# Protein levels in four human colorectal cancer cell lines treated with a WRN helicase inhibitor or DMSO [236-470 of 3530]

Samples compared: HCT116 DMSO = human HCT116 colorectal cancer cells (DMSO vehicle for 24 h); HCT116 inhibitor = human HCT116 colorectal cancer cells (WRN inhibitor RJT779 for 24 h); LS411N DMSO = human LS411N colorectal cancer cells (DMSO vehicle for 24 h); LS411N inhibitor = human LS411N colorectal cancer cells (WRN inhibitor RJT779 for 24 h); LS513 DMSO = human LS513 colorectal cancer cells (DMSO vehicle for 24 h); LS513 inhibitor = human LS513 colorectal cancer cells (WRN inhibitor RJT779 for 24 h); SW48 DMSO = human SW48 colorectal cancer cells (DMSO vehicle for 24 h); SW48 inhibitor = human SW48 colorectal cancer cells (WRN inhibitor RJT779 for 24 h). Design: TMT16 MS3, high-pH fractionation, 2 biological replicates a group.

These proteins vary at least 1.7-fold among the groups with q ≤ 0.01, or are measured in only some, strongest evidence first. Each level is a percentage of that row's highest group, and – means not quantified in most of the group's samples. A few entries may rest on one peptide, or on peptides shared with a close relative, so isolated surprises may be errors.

Gene	Description	HCT116 DMSO	HCT116 inhibitor	LS411N DMSO	LS411N inhibitor	LS513 DMSO	LS513 inhibitor	SW48 DMSO	SW48 inhibitor
ERRFI1	ERBB receptor feedback inhibitor 1	100	83	3	4	5	5	4	2
ERICH5	Glutamate-rich protein 5	52	100	3	3	5	3	4	5
SEC63	Translocation protein SEC63 homolog	45	41	82	79	100	94	8	8
INPP4B	Inositol polyphosphate 4-phosphatase type II	17	17	45	43	100	100	5	4
RAB3B	Ras-related protein Rab-3B	94	100	5	5	14	13	2	4
SMAP1	Stromal membrane-associated protein 1	2	2	61	100	65	69	2	2
APOBR	Apolipoprotein B receptor	4	6	6	7	79	100	8	8
P3H2	Prolyl 3-hydroxylase 2	8	5	6	8	100	82	<1	–
SLC12A2	Solute carrier family 12 member 2	6	5	62	60	100	99	15	13
NECTIN3	Nectin-3	62	100	<1	5	24	39	12	13
TMEM205	Transmembrane protein 205	33	17	90	63	100	76	21	7
WFS1	Wolframin	36	37	100	87	53	44	6	4
TRIP6	Thyroid receptor-interacting protein 6	42	47	11	7	39	41	73	100
LRP1	Prolow-density lipoprotein receptor-related protein 1	4	5	19	19	14	14	52	100
PLEKHA6	Pleckstrin homology domain-containing family A member 6	18	20	86	80	95	100	9	8
CAPN5	Calpain-5	8	10	17	20	100	94	7	4
FUT4	Alpha-(1,3)-fucosyltransferase 4	4	8	44	53	100	98	22	18
GMDS	GDP-mannose 4,6 dehydratase	2	2	100	91	45	34	18	15
TACSTD2	Tumor-associated calcium signal transducer 2	25	34	96	100	58	62	2	2
ASCL2	Achaete-scute homolog 2	–	<1	98	81	100	95	4	2
SCML2	Sex comb on midleg-like protein 2	29	29	98	100	7	7	48	50
MYH14	Myosin-14	8	8	14	13	100	100	18	17
CD46	Membrane cofactor protein	11	16	100	92	72	74	8	10
SATB2	DNA-binding protein SATB2	36	28	100	93	65	66	6	4
ABCC12	ATP-binding cassette sub-family C member 12	4	5	27	25	95	100	12	10
PNPLA4	Patatin-like phospholipase domain-containing protein 4	<1	1	3	–	20	22	92	100
PON3	Serum paraoxonase/lactonase 3	7	8	91	100	6	8	3	4
FAM111B	Serine protease FAM111B	29	25	10	7	100	99	6	6
ME3	NADP-dependent malic enzyme, mitochondrial	5	6	48	50	98	100	92	86
STK32C	Serine/threonine-protein kinase 32C	93	96	100	70	3	5	6	4
GAL3ST2	Galactose-3-O-sulfotransferase 2	6	5	28	37	100	98	9	6
CBR3	Carbonyl reductase [NADPH] 3	8	11	20	17	8	9	100	99
PPFIBP2	Liprin-beta-2	9	9	97	100	83	89	23	22
MARCKS	Myristoylated alanine-rich C-kinase substrate	54	46	86	100	78	85	9	8
CLIC5	Chloride intracellular channel protein 5	3	8	8	9	100	96	5	6
AKR1C2	Aldo-keto reductase family 1 member C2	5	–	100	84	39	43	3	6
LGALS9	Galectin-9	7	6	14	17	97	100	6	4
PARP4	Protein mono-ADP-ribosyltransferase PARP4	30	33	28	29	97	100	7	5
PHF14	PHD finger protein 14	2	–	94	91	58	63	95	100
ZFP36L1	mRNA decay activator protein ZFP36L1	84	96	6	7	47	48	100	92
ACOX2	Peroxisomal acyl-coenzyme A oxidase 2	6	6	9	14	94	100	4	4
SCEL	Sciellin	3	6	3	5	92	100	5	5
STEAP1	STEAP1 protein	71	77	90	100	5	2	69	72
RINL	Ras and Rab interactor-like protein	56	100	4	3	19	21	2	–
MYO5A	Unconventional myosin-Va	100	99	38	38	8	9	85	83
ESPN	Espin	100	89	4	4	1	2	3	3
APOBEC3B	DNA dC->dU-editing enzyme APOBEC-3B	9	12	64	100	70	77	6	6
SERPINB5	Serpin B5	4	9	7	8	33	35	75	100
PDP1	[Pyruvate dehydrogenase [acetyl-transferring]]-phosphatase 1, mitochondrial	100	85	7	9	24	22	29	28
SLC2A1	Solute carrier family 2, facilitated glucose transporter member 1	48	44	2	5	20	23	100	88
ATP2A3	Sarcoplasmic/endoplasmic reticulum calcium ATPase 3	56	64	56	58	99	100	9	2
EHF	ETS homologous factor	7	11	85	100	37	32	40	35
SULT2B1	Sulfotransferase 2B1	3	3	33	48	81	100	41	35
ADGRE2	Adhesion G protein-coupled receptor E2	48	60	10	3	35	40	75	100
ACPP		20	15	100	99	22	30	6	5
DENND4C	DENN domain-containing protein 4C	14	15	51	46	100	97	10	8
OAT	Ornithine aminotransferase, mitochondrial	51	57	100	96	4	4	21	20
HSPH1	Heat shock protein 105 kDa	100	97	5	8	79	81	40	37
AGR3	Anterior gradient protein 3	5	7	6	9	93	100	7	7
CPNE7	Copine-7	91	100	10	8	20	22	79	90
EHD2	EH domain-containing protein 2	100	84	3	4	7	7	26	23
PTPRK	Receptor-type tyrosine-protein phosphatase kappa	69	78	12	10	100	98	67	65
KLC3	Kinesin light chain 3	95	100	12	10	11	10	47	44
CAVIN1	Caveolae-associated protein 1	100	91	6	7	8	7	23	19
SEPTIN3	Neuronal-specific septin-3	14	16	31	32	5	5	96	100
SPTBN1	Spectrin beta chain, non-erythrocytic 1	19	18	44	48	100	97	14	10
EPM2AIP1	EPM2A-interacting protein 1	45	46	95	100	38	42	6	5
AMACR	Alpha-methylacyl-CoA racemase	7	7	29	23	100	90	16	14
SORBS1	Sorbin and SH3 domain-containing protein 1	9	8	100	98	11	13	14	13
ABO	Histo-blood group ABO system transferase	5	3	34	48	8	6	98	100
STARD10	START domain-containing protein 10	5	6	100	100	84	73	19	21
CAVIN3	Caveolae-associated protein 3	100	92	11	13	5	4	33	31
CFAP54	Cilia- and flagella-associated protein 54	6	6	3	4	82	100	<1	2
GLRX5	Glutaredoxin-related protein 5, mitochondrial	44	43	8	11	42	42	100	85
ARMCX3	Armadillo repeat-containing X-linked protein 3	47	48	35	37	5	5	92	100
SIRPA	Tyrosine-protein phosphatase non-receptor type substrate 1	93	100	17	13	6	6	3	–
CDKN1A	Cyclin-dependent kinase inhibitor 1	15	85	1	2	8	9	10	100
GBP1	Guanylate-binding protein 1	4	3	20	18	100	88	5	3
GNE	Bifunctional UDP-N-acetylglucosamine 2-epimerase/N-acetylmannosamine kinase	14	13	65	65	99	100	19	17
DPYSL2	Dihydropyrimidinase-related protein 2	13	12	90	84	95	100	70	68
SYK	Tyrosine-protein kinase SYK	10	8	24	33	89	100	22	17
TGM2	Protein-glutamine gamma-glutamyltransferase 2	97	100	44	43	6	7	7	5
PLCG2	1-phosphatidylinositol 4,5-bisphosphate phosphodiesterase gamma-2	99	100	11	9	12	7	26	30
MXRA7	Matrix-remodeling-associated protein 7	98	100	11	12	6	5	88	100
MYO1A	Unconventional myosin-Ia	9	5	38	45	100	99	9	9
ITPRID2	Protein ITPRID2	98	100	6	8	11	10	8	9
ELF3	ETS-related transcription factor Elf-3	29	28	62	77	98	100	11	10
CHDH	Choline dehydrogenase, mitochondrial	9	10	88	84	100	100	57	60
PIGQ	Phosphatidylinositol N-acetylglucosaminyltransferase subunit Q	6	11	65	49	100	90	95	59
TESC	Calcineurin B homologous protein 3	6	4	90	100	18	15	4	3
TBC1D1	TBC1 domain family member 1	51	53	100	91	10	13	96	90
FBXO6	F-box only protein 6	94	100	13	19	10	7	45	50
CLDN2	Claudin-2	–	1	61	46	96	100	5	2
TNIK	TRAF2 and NCK-interacting protein kinase	40	38	79	100	41	43	10	9
PCBP4	Poly(rC)-binding protein 4	41	100	65	88	2	–	19	58
AZGP1	Zinc-alpha-2-glycoprotein	4	4	100	92	50	43	8	8
UFSP1	Ufm1-specific protease 1	30	37	100	82	4	7	76	87
ENO2	Gamma-enolase	33	31	80	67	11	9	100	88
DGKE	Diacylglycerol kinase epsilon	11	7	100	98	22	15	31	33
BBX	HMG box transcription factor BBX	90	100	96	82	6	11	74	65
ZNF655	Zinc finger protein 655	52	53	7	13	100	99	98	100
LGALS3	Galectin-3	8	8	16	15	100	81	50	56
FGFBP1	Fibroblast growth factor-binding protein 1	10	10	8	15	89	100	4	3
GNAZ	Guanine nucleotide-binding protein G(z) subunit alpha	6	5	7	6	6	7	82	100
MACC1	Metastasis-associated in colon cancer protein 1	11	10	18	25	91	100	15	16
ARHGEF10L	Rho guanine nucleotide exchange factor 10-like protein	10	12	46	49	95	100	13	10
SYT1	Synaptotagmin-1	100	87	8	4	2	7	36	40
ALDH2	Aldehyde dehydrogenase, mitochondrial	7	7	61	57	100	97	49	46
PSTPIP2	Proline-serine-threonine phosphatase-interacting protein 2	66	100	43	42	42	45	5	3
ARHGAP18	Rho GTPase-activating protein 18	99	100	23	21	61	61	8	11
PLOD2	Procollagen-lysine,2-oxoglutarate 5-dioxygenase 2	100	78	24	24	6	6	4	6
GIPC2	PDZ domain-containing protein GIPC2	5	5	100	74	79	73	5	5
SERPINB1	Leukocyte elastase inhibitor	9	7	65	66	100	92	47	49
PROX1	Prospero homeobox protein 1	4	5	100	73	51	50	3	4
ARID1A	AT-rich interactive domain-containing protein 1A	100	88	31	31	62	56	9	10
CARMIL2	Capping protein, Arp2/3 and myosin-I linker protein 2	88	100	33	47	5	–	4	–
LPCAT2	Lysophosphatidylcholine acyltransferase 2	16	19	29	35	100	97	10	5
ATP2B4	Plasma membrane calcium-transporting ATPase 4	100	99	8	9	25	23	54	51
ERAP1	Endoplasmic reticulum aminopeptidase 1	8	7	21	22	99	100	11	8
PSMB9	Proteasome subunit beta type-9	5	2	4	16	96	100	15	8
DNAJB4	DnaJ homolog subfamily B member 4	100	97	17	27	6	4	25	24
MSRB2	Methionine-R-sulfoxide reductase B2, mitochondrial	12	7	100	75	41	47	12	16
IRS1	Insulin receptor substrate 1	100	87	8	9	42	39	89	90
A1CF	APOBEC1 complementation factor	4	7	80	100	90	91	4	5
GALNT4	Polypeptide N-acetylgalactosaminyltransferase 4	8	7	23	28	100	95	17	14
FCGRT	IgG receptor FcRn large subunit p51	7	8	59	55	100	84	9	9
MGAT5	Alpha-1,6-mannosylglycoprotein 6-beta-N-acetylglucosaminyltransferase A	14	13	100	91	83	78	74	79
ELMSAN1		100	90	65	63	51	51	9	12
RAB3IL1	Guanine nucleotide exchange factor for Rab-3A	100	86	31	30	32	23	7	11
LRATD1	Protein LRATD1	8	6	9	7	96	100	7	6
ZNF703	Zinc finger protein 703	6	7	71	64	89	100	41	77
EZR	Ezrin	100	95	14	16	33	34	38	35
PLA2G4A	Cytosolic phospholipase A2	31	39	6	8	100	89	7	7
AK4	Adenylate kinase 4, mitochondrial	100	97	51	57	8	8	64	71
SNCG	Gamma-synuclein	100	88	18	10	–	3	3	–
NUMBL	Numb-like protein	93	100	54	54	12	11	93	82
L1CAM	Neural cell adhesion molecule L1	42	43	100	89	7	7	13	13
SMURF2	E3 ubiquitin-protein ligase SMURF2	100	92	12	10	13	10	20	25
MLF1	Myeloid leukemia factor 1	94	100	26	24	64	48	5	–
DUT	Deoxyuridine 5'-triphosphate nucleotidohydrolase, mitochondrial	36	36	87	100	5	4	31	26
IGF2BP2	Insulin-like growth factor 2 mRNA-binding protein 2	100	98	28	27	11	10	13	15
PSMB10	Proteasome subunit beta type-10	3	3	45	41	100	92	11	7
TAP1	Antigen peptide transporter 1	13	15	8	9	100	97	18	20
TMPRSS4	Transmembrane protease serine 4	12	14	68	74	100	93	24	16
AMOTL1	Angiomotin-like protein 1	97	100	5	–	5	–	4	5
DPYSL3	Dihydropyrimidinase-related protein 3	99	100	2	4	3	7	2	2
SMOC1	SPARC-related modular calcium-binding protein 1	5	10	94	100	3	–	3	–
MPP7	MAGUK p55 subfamily member 7	85	82	9	12	67	64	100	92
DDAH1	N(G),N(G)-dimethylarginine dimethylaminohydrolase 1	13	15	64	63	100	100	95	88
FAS	Tumor necrosis factor receptor superfamily member 6	39	64	10	5	64	63	53	100
USH1C	Harmonin	19	18	86	91	84	100	12	13
AGMAT	Guanidino acid hydrolase, mitochondrial	3	3	97	100	67	55	15	16
RNASEL	2-5A-dependent ribonuclease	23	31	13	9	100	99	24	26
FSD1	Fibronectin type III and SPRY domain-containing protein 1	100	91	12	10	7	13	14	11
IGF2BP3	Insulin-like growth factor 2 mRNA-binding protein 3	100	97	19	20	15	18	16	14
MCCC2	Methylcrotonoyl-CoA carboxylase beta chain, mitochondrial	11	14	76	68	100	100	58	55
GSTP1	Glutathione S-transferase P	13	15	52	59	100	99	79	69
CYB5A	Cytochrome b5	11	13	47	45	100	100	43	42
ATP1B1	Sodium/potassium-transporting ATPase subunit beta-1	11	8	43	47	97	100	18	16
MAPRE3	Microtubule-associated protein RP/EB family member 3	32	34	6	8	62	65	62	100
CD9	CD9 antigen	11	4	39	66	56	56	100	97
NAB2	NGFI-A-binding protein 2	56	64	23	21	12	12	93	100
TRIM63	E3 ubiquitin-protein ligase TRIM63	4	4	50	62	93	100	4	–
CDH3	Cadherin-3	99	100	22	19	10	11	9	6
RPL22L1	Ribosomal protein eL22-like	62	62	15	18	11	11	100	94
FAM107B	Protein FAM107B	92	75	100	87	9	11	86	77
TAP2	Antigen peptide transporter 2	16	15	13	11	100	99	21	19
SIPA1	Signal-induced proliferation-associated protein 1	96	100	9	6	5	8	35	34
HOMEZ	Homeobox and leucine zipper protein Homez	45	36	62	61	77	100	6	–
ALDH1L2	Mitochondrial 10-formyltetrahydrofolate dehydrogenase	11	11	98	100	12	12	92	100
SDCBP2	Syntenin-2	9	10	16	14	100	69	7	5
CAMK1D	Calcium/calmodulin-dependent protein kinase type 1D	20	22	10	11	11	12	99	100
CYP20A1	Cytochrome P450 20A1	36	33	85	100	94	97	18	12
HIST1H1T		77	44	20	14	3	4	100	68
SH3BP4	SH3 domain-binding protein 4	27	24	95	100	43	48	10	8
CAMK1	Calcium/calmodulin-dependent protein kinase type 1	56	64	7	6	4	5	97	100
PARVB	Beta-parvin	96	100	97	91	11	14	17	14
DNAJB11	DnaJ homolog subfamily B member 11	86	94	100	89	83	92	13	11
DACH1	Dachshund homolog 1	6	4	8	9	98	100	3	–
MAST4	Microtubule-associated serine/threonine-protein kinase 4	4	5	14	11	100	97	56	87
SEPTIN4	Septin-4	22	22	–	–	5	10	93	100
FRK	Tyrosine-protein kinase FRK	11	10	98	100	60	71	7	6
RAB20	Ras-related protein Rab-20	14	14	43	54	95	100	15	14
ZC2HC1A	Zinc finger C2HC domain-containing protein 1A	100	94	30	26	12	13	58	48
SCARB2	Lysosome membrane protein 2	4	6	36	28	63	63	96	100
TAGLN2	Transgelin-2	15	15	51	52	100	100	46	45
ERO1B	ERO1-like protein beta	58	77	–	–	7	11	100	93
ABCC3	ATP-binding cassette sub-family C member 3	9	9	27	30	96	100	18	16
TMC4	Voltage-gated chloride channel TMC4	13	3	28	26	94	100	45	32
GALK2	N-acetylgalactosamine kinase	12	14	95	100	81	79	20	18
SH3BGRL2	SH3 domain-binding glutamic acid-rich-like protein 2	5	5	92	98	100	82	34	39
MOSPD1	Motile sperm domain-containing protein 1	84	100	6	5	11	7	37	42
NIBAN1	Protein Niban 1	78	71	84	100	6	4	53	43
DNAJC15	DnaJ homolog subfamily C member 15	30	48	76	100	22	20	1	2
FXYD3	FXYD domain-containing ion transport regulator 3	10	16	63	56	92	100	6	14
PM20D2	Xaa-Arg dipeptidase	45	47	100	100	16	14	11	13
MACROD1	ADP-ribose glycohydrolase MACROD1	8	9	8	11	59	58	100	89
WDR91	WD repeat-containing protein 91	35	39	27	24	10	11	100	98
SEZ6L2	Seizure 6-like protein 2	98	100	23	22	7	8	16	15
RRAS	Ras-related protein R-Ras	100	76	12	21	50	53	13	12
DNMBP	Dynamin-binding protein	100	96	19	17	20	20	16	14
MISP	Mitotic interactor and substrate of PLK1	16	15	41	38	100	94	13	10
SGTB	Small glutamine-rich tetratricopeptide repeat-containing protein beta	99	100	25	27	10	10	52	47
SFXN2	Sideroflexin-2	26	31	26	29	100	95	17	14
SPATS2	Spermatogenesis-associated serine-rich protein 2	96	100	29	29	14	14	34	31
NCOR1	Nuclear receptor corepressor 1	12	13	100	93	52	62	65	82
CISD1	CDGSH iron-sulfur domain-containing protein 1	55	56	93	100	13	13	43	45
ACSL5	Long-chain-fatty-acid--CoA ligase 5	58	53	40	39	95	100	11	7
SPTAN1	Spectrin alpha chain, non-erythrocytic 1	21	21	48	50	100	99	20	17
GULP1	PTB domain-containing engulfment adapter protein 1	100	94	54	59	12	11	19	19
ARSA	Arylsulfatase A	9	11	21	26	69	69	76	100
MSH3	DNA mismatch repair protein Msh3	16	13	30	33	100	98	97	91
RNF128	E3 ubiquitin-protein ligase RNF128	3	4	100	91	26	30	11	11
PPM1H	Protein phosphatase 1H	9	9	46	51	100	100	47	50
SUGCT	Succinyl-CoA:glutarate CoA-transferase	39	54	9	8	9	12	81	100
ARID5B	AT-rich interactive domain-containing protein 5B	10	10	100	85	35	36	26	21
FDXR	NADPH:adrenodoxin oxidoreductase, mitochondrial	23	46	8	9	33	39	61	100
PLS1	Plastin-1	27	25	49	51	100	94	18	19
PTPN12	Tyrosine-protein phosphatase non-receptor type 12	60	56	16	14	100	94	67	66
TAGLN3	Transgelin-3	8	18	51	55	83	100	63	53
ABHD17C	Alpha/beta hydrolase domain-containing protein 17C	16	6	83	86	100	91	35	35
SCIN	Scinderin	5	6	16	19	100	99	26	18
TUBB3	Tubulin beta-3 chain	97	100	40	40	9	11	60	63
PPP1R9A	Neurabin-1	48	44	100	89	12	8	47	43
KCTD15	BTB/POZ domain-containing protein KCTD15	39	52	44	44	7	6	100	86
RUNX2	Runt-related transcription factor 2	100	90	8	10	8	7	53	51
PLD1	Phospholipase D1	21	18	59	68	100	100	20	16
ENTPD2	Ectonucleoside triphosphate diphosphohydrolase 2	7	8	14	16	10	13	100	86
ZYX	Zyxin	51	51	18	17	90	100	73	66
ARHGAP26	Rho GTPase-activating protein 26	54	54	46	46	99	100	13	12
PTK7	Inactive tyrosine-protein kinase 7	55	61	12	13	38	40	88	100
GLB1L2	Beta-galactosidase-1-like protein 2	12	14	26	26	100	99	16	10
ITGA2	Integrin alpha-2	34	33	26	28	96	100	20	13
B2M	Beta-2-microglobulin	16	12	13	18	98	100	–	–
OTULINL	Inactive ubiquitin thioesterase OTULINL	24	26	10	10	100	100	20	15